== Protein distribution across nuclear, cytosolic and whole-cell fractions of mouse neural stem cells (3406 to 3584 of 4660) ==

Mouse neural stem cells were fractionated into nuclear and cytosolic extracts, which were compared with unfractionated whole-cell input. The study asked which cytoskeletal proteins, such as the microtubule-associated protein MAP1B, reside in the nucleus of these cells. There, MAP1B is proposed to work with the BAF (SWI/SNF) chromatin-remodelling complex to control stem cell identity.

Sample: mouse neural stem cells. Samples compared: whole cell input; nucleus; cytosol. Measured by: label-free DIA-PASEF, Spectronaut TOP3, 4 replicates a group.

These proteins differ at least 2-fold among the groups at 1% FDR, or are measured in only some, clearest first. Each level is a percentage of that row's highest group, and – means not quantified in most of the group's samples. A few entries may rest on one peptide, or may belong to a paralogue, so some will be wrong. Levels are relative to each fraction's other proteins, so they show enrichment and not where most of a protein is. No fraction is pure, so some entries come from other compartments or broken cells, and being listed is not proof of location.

• Ash2l [Q91X20] [whole cell input = 44, nucleus = 100, cytosol = 49]
• Mapk9 [Q9WTU6] [whole cell input = 66, nucleus = 36, cytosol = 100]
• Ythdf1 [P59326] [whole cell input = 74, nucleus = 36, cytosol = 100]
• Ift22 [Q9DAI2] [whole cell input = 52, nucleus = 27, cytosol = 100]
• Nanos1 [Q80WY3] [whole cell input = 100, nucleus = 21, cytosol = –]
• Ggps1 [Q9WTN0] [whole cell input = 48, nucleus = –, cytosol = 100]
• Talpid3 [E9PV87] [whole cell input = 57, nucleus = 37, cytosol = 100]
• Maf1 [Q9D0U6] [whole cell input = 59, nucleus = 33, cytosol = 100]
• Hnrnpf [Q9Z2X1] [whole cell input = 39, nucleus = 100, cytosol = 41]
• Zfyve16 [Q80U44] [whole cell input = 65, nucleus = 36, cytosol = 100]
• Ddx31 [Q6NZQ2] [whole cell input = 50, nucleus = 100, cytosol = 37]
• Dhx34 [Q9DBV3] [whole cell input = 35, nucleus = 100, cytosol = 39]
• Flot1 [O08917] [whole cell input = 30, nucleus = 100, cytosol = 40]
• Abcc1 [O35379] [whole cell input = 66, nucleus = 100, cytosol = 37]
• Nol9 [Q3TZX8] [whole cell input = 54, nucleus = 100, cytosol = 37]
• Cacna2d2 [Q6PHS9] [whole cell input = 44, nucleus = 100, cytosol = 38]
• Mrto4 [Q9D0I8] [whole cell input = 41, nucleus = 100, cytosol = 59]
• Cds2 [Q99L43] [whole cell input = 100, nucleus = 71, cytosol = 30]
• Chmp2a [Q9DB34] [whole cell input = 100, nucleus = 88, cytosol = 38]
• Pex13 [Q9D0K1] [whole cell input = 83, nucleus = 100, cytosol = 30]
• Ppm1l [Q8BHN0] [whole cell input = 83, nucleus = 100, cytosol = 37]
• Sh3glb2 [Q8R3V5] [whole cell input = 100, nucleus = 31, cytosol = 52]
• Zc3h18 [Q0P678] [whole cell input = 41, nucleus = 100, cytosol = 45]
• P4ha2 [Q60716] [whole cell input = 35, nucleus = 100, cytosol = 30]
• Galnt16 [Q9JJ61] [whole cell input = 89, nucleus = 100, cytosol = 40]
• Ube2e2 [Q91W82] [whole cell input = 56, nucleus = 34, cytosol = 100]
• Phb1 [P67778] [whole cell input = 61, nucleus = 100, cytosol = 31]
• Mtarc2 [Q922Q1] [whole cell input = 93, nucleus = 100, cytosol = 31]
• Fnbp4 [Q6ZQ03] [whole cell input = 46, nucleus = 100, cytosol = 40]
• Taf13 [P61216] [whole cell input = 36, nucleus = 100, cytosol = 40]
• Pold3 [Q9EQ28] [whole cell input = 85, nucleus = 47, cytosol = 100]
• Hdac4 [Q6NZM9] [whole cell input = 65, nucleus = 25, cytosol = 100]
• Klf13 [Q9JJZ6] [whole cell input = 43, nucleus = 100, cytosol = 38]
• Fut11 [Q8BHC9] [whole cell input = 82, nucleus = 100, cytosol = 41]
• Parl [Q5XJY4] [whole cell input = 84, nucleus = 100, cytosol = 32]
• Rttn [Q8R4Y8] [whole cell input = 63, nucleus = 35, cytosol = 100]
• Mmp15 [O54732] [whole cell input = 56, nucleus = 100, cytosol = 37]
• Saraf [Q8R3Q0] [whole cell input = 74, nucleus = 100, cytosol = 24]
• Echdc1 [Q9D9V3] [whole cell input = 100, nucleus = 43, cytosol = 82]
• Stau1 [Q9Z108] [whole cell input = 60, nucleus = 40, cytosol = 100]
• Ints9 [Q8K114] [whole cell input = 47, nucleus = 100, cytosol = 44]
• Itpr1 [P11881] [whole cell input = 35, nucleus = 100, cytosol = 27]
• Hs1bp3 [Q3TC93] [whole cell input = 77, nucleus = 34, cytosol = 100]
• Afg2a [Q3UMC0] [whole cell input = 75, nucleus = 36, cytosol = 100]
• Lrp4 [Q8VI56] [whole cell input = 60, nucleus = 100, cytosol = 42]
• Hdac5 [Q9Z2V6] [whole cell input = 76, nucleus = 34, cytosol = 100]
• Eif1 [P48024] [whole cell input = 45, nucleus = 36, cytosol = 100]
• Trim3 [Q9R1R2] [whole cell input = 53, nucleus = 41, cytosol = 100]
• Ncoa1 [P70365] [whole cell input = 69, nucleus = 30, cytosol = 100]
• Golim4 [Q8BXA1] [whole cell input = 100, nucleus = 78, cytosol = 34]
• Slc39a10 [Q6P5F6] [whole cell input = 61, nucleus = 100, cytosol = 43]
• Snrnp48 [Q9D361] [whole cell input = 41, nucleus = 100, cytosol = 48]
• Sec22a [Q8BH47] [whole cell input = 91, nucleus = 100, cytosol = 38]
• Sox6 [P40645] [whole cell input = 52, nucleus = 100, cytosol = 36]
• Tubal3 [Q3UX10] [whole cell input = 42, nucleus = 29, cytosol = 100]
• Sorbs3 [Q9R1Z8] [whole cell input = 96, nucleus = 41, cytosol = 100]
• Bdp1 [Q571C7] [whole cell input = 28, nucleus = 100, cytosol = 30]
• Nradd [Q8CJ26] [whole cell input = 69, nucleus = 100, cytosol = 36]
• Rps5 [P97461] [whole cell input = 58, nucleus = 41, cytosol = 100]
• Gmpr [Q9DCZ1] [whole cell input = 58, nucleus = 31, cytosol = 100]
• Pank1 [Q8K4K6] [whole cell input = 53, nucleus = 33, cytosol = 100]
• Pabpc1 [P29341] [whole cell input = 68, nucleus = 42, cytosol = 100]
• Prkar2b [P31324] [whole cell input = 78, nucleus = 45, cytosol = 100]
• Smpdl3b [P58242] [whole cell input = 35, nucleus = 100, cytosol = 38]
• Tbr1 [Q64336] [whole cell input = 87, nucleus = 100, cytosol = 41]
• Zdhhc6 [Q9CPV7] [whole cell input = 44, nucleus = 100, cytosol = 20]
• Neurog1 [P70660] [whole cell input = 65, nucleus = 100, cytosol = 20]
• Slc16a1 [P53986] [whole cell input = 78, nucleus = 100, cytosol = 40]
• Protein Njmu-R1 (Q9CYI0) [whole cell input = 79, nucleus = 42, cytosol = 100]
• Kin [Q8K339] [whole cell input = 42, nucleus = 100, cytosol = 48]
• Pdpk1 [Q9Z2A0] [whole cell input = 88, nucleus = 43, cytosol = 100]
• Skida1 [Q80YR3] [whole cell input = 34, nucleus = 100, cytosol = 29]
• Cttn [Q60598] [whole cell input = 74, nucleus = 35, cytosol = 100]
• Trappc1 [Q5NCF2] [whole cell input = 65, nucleus = 39, cytosol = 100]
• Bcar1 [Q61140] [whole cell input = 92, nucleus = 37, cytosol = 100]
• Rtf1 [A2AQ19] [whole cell input = 93, nucleus = 43, cytosol = 100]
• Sarm1 [Q6PDS3] [whole cell input = 100, nucleus = 46, cytosol = 99]
• Tcf7 [Q00417] [whole cell input = 32, nucleus = 100, cytosol = –]
• Kctd15 [Q8K0E1] [whole cell input = 75, nucleus = 41, cytosol = 100]
• Stau2 [Q8CJ67] [whole cell input = 58, nucleus = 37, cytosol = 100]
• C2cd2l [Q80X80] [whole cell input = 69, nucleus = 100, cytosol = 33]
• Mboat7 [Q8CHK3] [whole cell input = 100, nucleus = 95, cytosol = 37]
• Scly [Q9JLI6] [whole cell input = 47, nucleus = –, cytosol = 100]
• Cenpm [Q9CQA0] [whole cell input = 39, nucleus = 100, cytosol = 22]
• Dlgap5 [Q8K4R9] [whole cell input = 51, nucleus = 100, cytosol = 40]
• Fam98a [Q3TJZ6] [whole cell input = 59, nucleus = 42, cytosol = 100]
• Atp5mf [P56135] [whole cell input = 58, nucleus = 100, cytosol = 31]
• Nktr [P30415] [whole cell input = 51, nucleus = 36, cytosol = 100]
• Rab3ip [Q68EF0] [whole cell input = 73, nucleus = 43, cytosol = 100]
• Agpat4 [Q8K4X7] [whole cell input = 100, nucleus = 75, cytosol = 33]
• Ptpn13 [Q64512] [whole cell input = 62, nucleus = 100, cytosol = 39]
• Tubb6 [Q922F4] [whole cell input = 79, nucleus = 39, cytosol = 100]
• Selenos [Q9BCZ4] [whole cell input = 80, nucleus = 100, cytosol = 43]
• Hk2 [O08528] [whole cell input = 100, nucleus = 40, cytosol = 91]
• Serpina6 [Q06770] [whole cell input = 32, nucleus = –, cytosol = 100]
• Eif2ak3 [Q9Z2B5] [whole cell input = 74, nucleus = 100, cytosol = 23]
• Micos13 [Q8R404] [whole cell input = 54, nucleus = 100, cytosol = 34]
• Crtc2 [Q3U182] [whole cell input = 84, nucleus = 30, cytosol = 100]
• Cep97 [Q9CZ62] [whole cell input = 57, nucleus = 38, cytosol = 100]
• Dlg4 [Q62108] [whole cell input = 74, nucleus = 40, cytosol = 100]
• Gkap1 [Q9JMB0] [whole cell input = 82, nucleus = 40, cytosol = 100]
• Zdhhc5 [Q8VDZ4] [whole cell input = 31, nucleus = 100, cytosol = 23]
• Rps13 [P62301] [whole cell input = 59, nucleus = 37, cytosol = 100]
• Nes [Q6P5H2] [whole cell input = 62, nucleus = 39, cytosol = 100]
• Ncs1 [Q8BNY6] [whole cell input = 90, nucleus = 44, cytosol = 100]
• Ankrd27 [Q3UMR0] [whole cell input = 68, nucleus = 29, cytosol = 100]
• Gcfc2 [Q8BKT3] [whole cell input = 71, nucleus = 41, cytosol = 100]
• Myo1c [Q9WTI7] [whole cell input = 60, nucleus = 100, cytosol = 43]
• Kif5a [P33175] [whole cell input = 50, nucleus = 22, cytosol = 100]
• Rnf10 [Q3UIW5] [whole cell input = 66, nucleus = 34, cytosol = 100]
• Gas1 [Q01721] [whole cell input = 58, nucleus = 100, cytosol = 34]
• Stx2 [Q00262] [whole cell input = 67, nucleus = 100, cytosol = 32]
• Nol4 [P60954] [whole cell input = 44, nucleus = 100, cytosol = 36]
• Ssbp3 [Q9D032] [whole cell input = 49, nucleus = 100, cytosol = 41]
• Itga5 [P11688] [whole cell input = 46, nucleus = 100, cytosol = 38]
• Kat2b [Q9JHD1] [whole cell input = 33, nucleus = 100, cytosol = –]
• Extl2 [Q9ES89] [whole cell input = 77, nucleus = 100, cytosol = 31]
• Pdzd8 [B9EJ80] [whole cell input = 76, nucleus = 100, cytosol = 41]
• Tmed4 [Q8R1V4] [whole cell input = 83, nucleus = 100, cytosol = 33]
• Adam9 [Q61072] [whole cell input = 76, nucleus = 100, cytosol = 37]
• Fam234a [Q8C0Z1] [whole cell input = 59, nucleus = 100, cytosol = 33]
• Acsl5 [Q8JZR0] [whole cell input = 56, nucleus = 100, cytosol = 28]
• Txndc15 [Q6P6J9] [whole cell input = 87, nucleus = 100, cytosol = 32]
• Letm1 [Q9Z2I0] [whole cell input = 79, nucleus = 100, cytosol = 36]
• Ccdc97 [Q9DBT3] [whole cell input = 70, nucleus = 35, cytosol = 100]
• Mindy1 [Q76LS9] [whole cell input = 94, nucleus = 38, cytosol = 100]
• Mix23 [Q8R3Q6] [whole cell input = 100, nucleus = 29, cytosol = 73]
• Herpud2 [Q9JJC9] [whole cell input = 83, nucleus = 100, cytosol = 38]
• Abhd13 [Q80UX8] [whole cell input = 86, nucleus = 100, cytosol = 41]
• Por [P37040] [whole cell input = 100, nucleus = 91, cytosol = 32]
• Shq1 [Q7TMX5] [whole cell input = 82, nucleus = 37, cytosol = 100]
• Ubap2l [Q80X50] [whole cell input = 100, nucleus = 40, cytosol = 98]
• Tenm4 [Q3UHK6] [whole cell input = 65, nucleus = 100, cytosol = 41]
• Dipk2a [Q3USZ8] [whole cell input = 74, nucleus = 100, cytosol = 41]
• Kif27 [Q7M6Z4] [whole cell input = 23, nucleus = 100, cytosol = 39]
• Paat [Q9D2Q3] [whole cell input = 86, nucleus = 45, cytosol = 100]
• Arhgef2 [Q60875] [whole cell input = 73, nucleus = 47, cytosol = 100]
• Bclaf3 [A2AG58] [whole cell input = 52, nucleus = 100, cytosol = 36]
• Birc5 [O70201] [whole cell input = 32, nucleus = 100, cytosol = 43]
• Dhrs1 [Q99L04] [whole cell input = 80, nucleus = 100, cytosol = 44]
• Mcm6 [P97311] [whole cell input = 57, nucleus = 39, cytosol = 100]
• Agrn [A2ASQ1] [whole cell input = 46, nucleus = 100, cytosol = 36]
• Rbm42 [Q91V81] [whole cell input = 46, nucleus = 100, cytosol = 46]
• Fezf2 [Q9ESP5] [whole cell input = 56, nucleus = 100, cytosol = 34]
• Ptprg [Q05909] [whole cell input = 64, nucleus = 100, cytosol = 42]
• Glrx [Q9QUH0] [whole cell input = 44, nucleus = –, cytosol = 100]
• Srsf9 [Q9D0B0] [whole cell input = 33, nucleus = 100, cytosol = 37]
• Uncharacterized protein KIAA0930 homolog (Q3UE31) [whole cell input = 72, nucleus = 40, cytosol = 100]
• Rps19 [Q9CZX8] [whole cell input = 60, nucleus = 40, cytosol = 100]
• Cul5 [Q9D5V5] [whole cell input = 68, nucleus = 46, cytosol = 100]
• Tgfbr1 [Q64729] [whole cell input = 85, nucleus = 100, cytosol = 38]
• Polr2l [P62876] [whole cell input = 38, nucleus = 100, cytosol = 52]
• Grip1 [Q925T6] [whole cell input = 87, nucleus = 44, cytosol = 100]
• Dxo [O70348] [whole cell input = 58, nucleus = 38, cytosol = 100]
• Narf [Q9CYQ7] [whole cell input = 78, nucleus = 34, cytosol = 100]
• Ing5 [Q9D8Y8] [whole cell input = 35, nucleus = 100, cytosol = 30]
• Cers2 [Q924Z4] [whole cell input = 98, nucleus = 100, cytosol = 35]
• Dzip3 [Q7TPV2] [whole cell input = 82, nucleus = 41, cytosol = 100]
• Mtco1 [P00397] [whole cell input = 100, nucleus = 68, cytosol = 32]
• Sptan1 [P16546] [whole cell input = 48, nucleus = 100, cytosol = 49]
• Rdh11 [Q9QYF1] [whole cell input = 100, nucleus = 94, cytosol = 35]
• Gale [Q8R059] [whole cell input = 47, nucleus = –, cytosol = 100]
• Pdcd7 [Q9WTY1] [whole cell input = 38, nucleus = 100, cytosol = 35]
• Gcn1 [E9PVA8] [whole cell input = 83, nucleus = 47, cytosol = 100]
• Atad3a [Q925I1] [whole cell input = 77, nucleus = 100, cytosol = 38]
• Grk6 [O70293] [whole cell input = 63, nucleus = 100, cytosol = 43]
• Ntrk3 [Q6VNS1] [whole cell input = 58, nucleus = 100, cytosol = 46]
• Dpf3 [P58269] [whole cell input = 32, nucleus = 100, cytosol = –]
• Parp2 [O88554] [whole cell input = 44, nucleus = 100, cytosol = 66]
• Arrb1 [Q8BWG8] [whole cell input = 59, nucleus = 35, cytosol = 100]
• Dnajb1 [Q9QYJ3] [whole cell input = 100, nucleus = 40, cytosol = 87]
• Znf654 [Q9DAU9] [whole cell input = 34, nucleus = 100, cytosol = –]
• Rngtt [O55236] [whole cell input = 89, nucleus = 45, cytosol = 100]
• Ptk2 [P34152] [whole cell input = 100, nucleus = 45, cytosol = 93]
• Mrtfa [Q8K4J6] [whole cell input = 87, nucleus = 41, cytosol = 100]
• Rabif [Q91X96] [whole cell input = 46, nucleus = –, cytosol = 100]
• Tab1 [Q8CF89] [whole cell input = 90, nucleus = 45, cytosol = 100]
• Ptgr2 [Q8VDQ1] [whole cell input = 48, nucleus = 25, cytosol = 100]
• Setd6 [Q9CWY3] [whole cell input = 49, nucleus = –, cytosol = 100]